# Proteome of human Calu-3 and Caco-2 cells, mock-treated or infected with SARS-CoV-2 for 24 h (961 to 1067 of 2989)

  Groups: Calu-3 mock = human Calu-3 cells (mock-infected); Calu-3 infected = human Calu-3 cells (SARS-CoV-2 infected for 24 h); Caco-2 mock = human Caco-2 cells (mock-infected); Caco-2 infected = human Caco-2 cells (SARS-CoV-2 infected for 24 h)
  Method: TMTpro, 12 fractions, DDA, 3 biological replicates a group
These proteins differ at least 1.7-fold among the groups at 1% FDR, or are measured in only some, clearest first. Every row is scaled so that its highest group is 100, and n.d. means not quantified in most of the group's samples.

MZT2B [Q6NZ67]: Calu-3 mock = 40, Calu-3 infected = 50, Caco-2 mock = 100, Caco-2 infected = 100; GALT [P07902]: Calu-3 mock = 42, Calu-3 infected = 65, Caco-2 mock = 100, Caco-2 infected = 96; HMGCS1 [Q01581]: Calu-3 mock = 40, Calu-3 infected = 73, Caco-2 mock = 99, Caco-2 infected = 100; OPA1 [O60313]: Calu-3 mock = 100, Calu-3 infected = 78, Caco-2 mock = 42, Caco-2 infected = 42; CCT5 [P48643]: Calu-3 mock = 38, Calu-3 infected = 77, Caco-2 mock = 100, Caco-2 infected = 95; TWF1 [Q12792]: Calu-3 mock = 42, Calu-3 infected = 55, Caco-2 mock = 97, Caco-2 infected = 100; MANF [P55145]: Calu-3 mock = 100, Calu-3 infected = 72, Caco-2 mock = 39, Caco-2 infected = 41; TOR1AIP1 [Q5JTV8]: Calu-3 mock = 100, Calu-3 infected = 77, Caco-2 mock = 42, Caco-2 infected = 44; NAGLU [P54802]: Calu-3 mock = 100, Calu-3 infected = 86, Caco-2 mock = 40, Caco-2 infected = 44; PPP6R3 [Q5H9R7]: Calu-3 mock = 42, Calu-3 infected = 55, Caco-2 mock = 100, Caco-2 infected = 98; MANSC1 [Q9H8J5]: Calu-3 mock = 100, Calu-3 infected = 31, Caco-2 mock = 33, Caco-2 infected = 30; RAB25 [P57735]: Calu-3 mock = 100, Calu-3 infected = 83, Caco-2 mock = 43, Caco-2 infected = 43; PDCD6IP [Q8WUM4]: Calu-3 mock = 42, Calu-3 infected = 71, Caco-2 mock = 100, Caco-2 infected = 95; BTN3A3 [O00478]: Calu-3 mock = 100, Calu-3 infected = 82, Caco-2 mock = 30, Caco-2 infected = 32; TIMP1 [P01033]: Calu-3 mock = 100, Calu-3 infected = 52, Caco-2 mock = 43, Caco-2 infected = 41; GNB4 [Q9HAV0]: Calu-3 mock = 100, Calu-3 infected = 80, Caco-2 mock = 36, Caco-2 infected = 38; PSME2 [Q9UL46]: Calu-3 mock = 39, Calu-3 infected = 78, Caco-2 mock = 95, Caco-2 infected = 100; SP110 [Q9HB58]: Calu-3 mock = 100, Calu-3 infected = 90, Caco-2 mock = 26, Caco-2 infected = 41; AMACR [Q9UHK6]: Calu-3 mock = 44, Calu-3 infected = 43, Caco-2 mock = 94, Caco-2 infected = 100; MSL1 [Q68DK7]: Calu-3 mock = 100, Calu-3 infected = 73, Caco-2 mock = 42, Caco-2 infected = 41; APOBEC3B [Q9UH17]: Calu-3 mock = 46, Calu-3 infected = 43, Caco-2 mock = 91, Caco-2 infected = 100; PALM2AKAP2 [Q9Y2D5]: Calu-3 mock = 36, Calu-3 infected = 37, Caco-2 mock = 96, Caco-2 infected = 100; ELOVL1 [Q9BW60]: Calu-3 mock = 100, Calu-3 infected = 76, Caco-2 mock = 44, Caco-2 infected = 42; FAR1 [Q8WVX9]: Calu-3 mock = 100, Calu-3 infected = 56, Caco-2 mock = 42, Caco-2 infected = 45; DECR2 [Q9NUI1]: Calu-3 mock = 100, Calu-3 infected = 86, Caco-2 mock = 42, Caco-2 infected = 44; AFAP1 [Q8N556]: Calu-3 mock = 65, Calu-3 infected = 100, Caco-2 mock = 39, Caco-2 infected = 47; IMPDH2 [P12268]: Calu-3 mock = 42, Calu-3 infected = 80, Caco-2 mock = 100, Caco-2 infected = 100; IDH3A [P50213]: Calu-3 mock = 100, Calu-3 infected = 79, Caco-2 mock = 41, Caco-2 infected = 44; SCYL1 [Q96KG9]: Calu-3 mock = 43, Calu-3 infected = 55, Caco-2 mock = 98, Caco-2 infected = 100.
JPT2 [Q9H910]: Calu-3 mock = 37, Calu-3 infected = 68, Caco-2 mock = 100, Caco-2 infected = 99; RNASEH2A [O75792]: Calu-3 mock = 43, Calu-3 infected = 48, Caco-2 mock = 100, Caco-2 infected = 100; FBLIM1 [Q8WUP2]: Calu-3 mock = 57, Calu-3 infected = 100, Caco-2 mock = 35, Caco-2 infected = 37; CA8 [P35219]: Calu-3 mock = 38, Calu-3 infected = 44, Caco-2 mock = 100, Caco-2 infected = 73; CDC25C [P30307]: Calu-3 mock = 40, Calu-3 infected = 41, Caco-2 mock = 100, Caco-2 infected = 91; TP53I3 [Q53FA7]: Calu-3 mock = 42, Calu-3 infected = 63, Caco-2 mock = 95, Caco-2 infected = 100; NPTN [Q9Y639]: Calu-3 mock = 100, Calu-3 infected = 53, Caco-2 mock = 40, Caco-2 infected = 40; CYP2J2 [P51589]: Calu-3 mock = 100, Calu-3 infected = 79, Caco-2 mock = 40, Caco-2 infected = 34; DNAJC2 [Q99543]: Calu-3 mock = 42, Calu-3 infected = 60, Caco-2 mock = 95, Caco-2 infected = 100; GHDC [Q8N2G8]: Calu-3 mock = 100, Calu-3 infected = 83, Caco-2 mock = 44, Caco-2 infected = 43; GLUL [P15104]: Calu-3 mock = 42, Calu-3 infected = 49, Caco-2 mock = 100, Caco-2 infected = 97; RAB11FIP1 [Q6WKZ4]: Calu-3 mock = 100, Calu-3 infected = 70, Caco-2 mock = 42, Caco-2 infected = 45; GPAA1 [O43292]: Calu-3 mock = 100, Calu-3 infected = 70, Caco-2 mock = 40, Caco-2 infected = 43; WDR76 [Q9H967]: Calu-3 mock = 52, Calu-3 infected = 40, Caco-2 mock = 98, Caco-2 infected = 100; SH3BGRL [O75368]: Calu-3 mock = 37, Calu-3 infected = 100, Caco-2 mock = 53, Caco-2 infected = 49; ATP8B1 [O43520]: Calu-3 mock = 100, Calu-3 infected = 83, Caco-2 mock = 39, Caco-2 infected = 40; TMED2 [Q15363]: Calu-3 mock = 100, Calu-3 infected = 77, Caco-2 mock = 43, Caco-2 infected = 43; IGFBP7 [Q16270]: Calu-3 mock = 100, Calu-3 infected = 51, Caco-2 mock = 34, Caco-2 infected = 40; ENOPH1 [Q9UHY7]: Calu-3 mock = 42, Calu-3 infected = 89, Caco-2 mock = 99, Caco-2 infected = 100; SLFN13 [Q68D06]: Calu-3 mock = 76, Calu-3 infected = 100, Caco-2 mock = 41, Caco-2 infected = 38; PCSK5 [Q92824]: Calu-3 mock = 100, Calu-3 infected = 45, Caco-2 mock = 38, Caco-2 infected = 35; MSRA [Q9UJ68]: Calu-3 mock = 92, Calu-3 infected = 100, Caco-2 mock = 41, Caco-2 infected = 42; APOD [P05090]: Calu-3 mock = 28, Calu-3 infected = 30, Caco-2 mock = 100, Caco-2 infected = 80; SORBS1 [Q9BX66]: Calu-3 mock = 43, Calu-3 infected = 41, Caco-2 mock = 89, Caco-2 infected = 100; NT5DC2 [Q9H857]: Calu-3 mock = 100, Calu-3 infected = 70, Caco-2 mock = 42, Caco-2 infected = 42; RHOB [P62745]: Calu-3 mock = 100, Calu-3 infected = 80, Caco-2 mock = 46, Caco-2 infected = 42; ZFYVE19 [Q96K21]: Calu-3 mock = 38, Calu-3 infected = 51, Caco-2 mock = 98, Caco-2 infected = 100; BCCIP [Q9P287]: Calu-3 mock = 41, Calu-3 infected = 65, Caco-2 mock = 100, Caco-2 infected = 98; RPA2 [P15927]: Calu-3 mock = 41, Calu-3 infected = 54, Caco-2 mock = 100, Caco-2 infected = 96.
IRF9 [Q00978]: Calu-3 mock = 42, Calu-3 infected = 49, Caco-2 mock = 82, Caco-2 infected = 100; MACROH2A2 [Q9P0M6]: Calu-3 mock = 100, Calu-3 infected = 83, Caco-2 mock = 37, Caco-2 infected = 39; FAM118B [Q9BPY3]: Calu-3 mock = 41, Calu-3 infected = 45, Caco-2 mock = 88, Caco-2 infected = 100; RAB29 [O14966]: Calu-3 mock = 100, Calu-3 infected = 82, Caco-2 mock = 45, Caco-2 infected = 43; CHLSN [Q9BRJ6]: Calu-3 mock = 100, Calu-3 infected = 99, Caco-2 mock = 43, Caco-2 infected = 44; MTPN [P58546]: Calu-3 mock = 31, Calu-3 infected = 87, Caco-2 mock = 100, Caco-2 infected = 77; ADGRF1 [Q5T601]: Calu-3 mock = 100, Calu-3 infected = 95, Caco-2 mock = 38, Caco-2 infected = 41; DSG2 [Q14126]: Calu-3 mock = 100, Calu-3 infected = 87, Caco-2 mock = 42, Caco-2 infected = 44; LSG1 [Q9H089]: Calu-3 mock = 100, Calu-3 infected = 80, Caco-2 mock = 42, Caco-2 infected = 47; AKAP5 [P24588]: Calu-3 mock = 40, Calu-3 infected = 40, Caco-2 mock = 97, Caco-2 infected = 100; SERPINB6 [P35237]: Calu-3 mock = 42, Calu-3 infected = 56, Caco-2 mock = 100, Caco-2 infected = 96; VILL [O15195]: Calu-3 mock = 99, Calu-3 infected = 100, Caco-2 mock = 44, Caco-2 infected = 46; MYO1D [O94832]: Calu-3 mock = 46, Calu-3 infected = 44, Caco-2 mock = 100, Caco-2 infected = 98; PYGL [P06737]: Calu-3 mock = 43, Calu-3 infected = 78, Caco-2 mock = 100, Caco-2 infected = 99; PITRM1 [Q5JRX3]: Calu-3 mock = 100, Calu-3 infected = 80, Caco-2 mock = 43, Caco-2 infected = 43; SASH1 [O94885]: Calu-3 mock = 39, Calu-3 infected = 39, Caco-2 mock = 100, Caco-2 infected = 99; RAB5C [P51148]: Calu-3 mock = 100, Calu-3 infected = 73, Caco-2 mock = 43, Caco-2 infected = 44; TUBB [P07437]: Calu-3 mock = 38, Calu-3 infected = 100, Caco-2 mock = 98, Caco-2 infected = 95; FKBPL [Q9UIM3]: Calu-3 mock = 40, Calu-3 infected = 55, Caco-2 mock = 99, Caco-2 infected = 100; GSDME [O60443]: Calu-3 mock = 42, Calu-3 infected = 59, Caco-2 mock = 98, Caco-2 infected = 100; RBBP9 [O75884]: Calu-3 mock = 43, Calu-3 infected = 52, Caco-2 mock = 100, Caco-2 infected = 91; SQLE [Q14534]: Calu-3 mock = 100, Calu-3 infected = 48, Caco-2 mock = 43, Caco-2 infected = 45; SLC39A7 [Q92504]: Calu-3 mock = 100, Calu-3 infected = 65, Caco-2 mock = 36, Caco-2 infected = 38; SMAP1 [Q8IYB5]: Calu-3 mock = 42, Calu-3 infected = 68, Caco-2 mock = 100, Caco-2 infected = 98; DNASE1L1 [P49184]: Calu-3 mock = 100, Calu-3 infected = 67, Caco-2 mock = 39, Caco-2 infected = 40; ARID5B [Q14865]: Calu-3 mock = 44, Calu-3 infected = 50, Caco-2 mock = 100, Caco-2 infected = 92; SLC7A6OS [Q96CW6]: Calu-3 mock = 41, Calu-3 infected = 55, Caco-2 mock = 91, Caco-2 infected = 100; FBXO6 [Q9NRD1]: Calu-3 mock = 40, Calu-3 infected = 53, Caco-2 mock = 95, Caco-2 infected = 100; SLC25A10 [Q9UBX3]: Calu-3 mock = 100, Calu-3 infected = 78, Caco-2 mock = 39, Caco-2 infected = 44.
TUBA4A [P68366]: Calu-3 mock = 39, Calu-3 infected = 100, Caco-2 mock = 75, Caco-2 infected = 71; PCGF2 [P35227]: Calu-3 mock = 100, Calu-3 infected = 79, Caco-2 mock = 38, Caco-2 infected = 39; MELTF [P08582]: Calu-3 mock = 100, Calu-3 infected = 72, Caco-2 mock = 41, Caco-2 infected = 40; SFXN3 [Q9BWM7]: Calu-3 mock = 100, Calu-3 infected = 87, Caco-2 mock = 43, Caco-2 infected = 45; BRSK2 [Q8IWQ3]: Calu-3 mock = 34, Calu-3 infected = 51, Caco-2 mock = 100, Caco-2 infected = 83; PFKM [P08237]: Calu-3 mock = 43, Calu-3 infected = 62, Caco-2 mock = 100, Caco-2 infected = 96; S100A6 [P06703]: Calu-3 mock = 44, Calu-3 infected = 100, Caco-2 mock = 35, Caco-2 infected = 37; CFL1 [P23528]: Calu-3 mock = 37, Calu-3 infected = 87, Caco-2 mock = 100, Caco-2 infected = 96; FKBP3 [Q00688]: Calu-3 mock = 35, Calu-3 infected = 60, Caco-2 mock = 95, Caco-2 infected = 100; ADAM15 [Q13444]: Calu-3 mock = 100, Calu-3 infected = 35, Caco-2 mock = 32, Caco-2 infected = 27; VDAC2 [P45880]: Calu-3 mock = 100, Calu-3 infected = 76, Caco-2 mock = 42, Caco-2 infected = 46; C1GALT1C1 [Q96EU7]: Calu-3 mock = 100, Calu-3 infected = 79, Caco-2 mock = 38, Caco-2 infected = 45; DNAJC9 [Q8WXX5]: Calu-3 mock = 43, Calu-3 infected = 68, Caco-2 mock = 100, Caco-2 infected = 98; MYH14 [Q7Z406]: Calu-3 mock = 56, Calu-3 infected = 100, Caco-2 mock = 43, Caco-2 infected = 41; TRAPPC2L [Q9UL33]: Calu-3 mock = 44, Calu-3 infected = 51, Caco-2 mock = 100, Caco-2 infected = 98; CASP3 [P42574]: Calu-3 mock = 41, Calu-3 infected = 59, Caco-2 mock = 100, Caco-2 infected = 98; HK2 [P52789]: Calu-3 mock = 100, Calu-3 infected = 96, Caco-2 mock = 45, Caco-2 infected = 48; PRKACB [P22694]: Calu-3 mock = 74, Calu-3 infected = 100, Caco-2 mock = 44, Caco-2 infected = 41; PIEZO1 [Q92508]: Calu-3 mock = 100, Calu-3 infected = 88, Caco-2 mock = 42, Caco-2 infected = 45; PDCD5 [O14737]: Calu-3 mock = 37, Calu-3 infected = 69, Caco-2 mock = 100, Caco-2 infected = 98.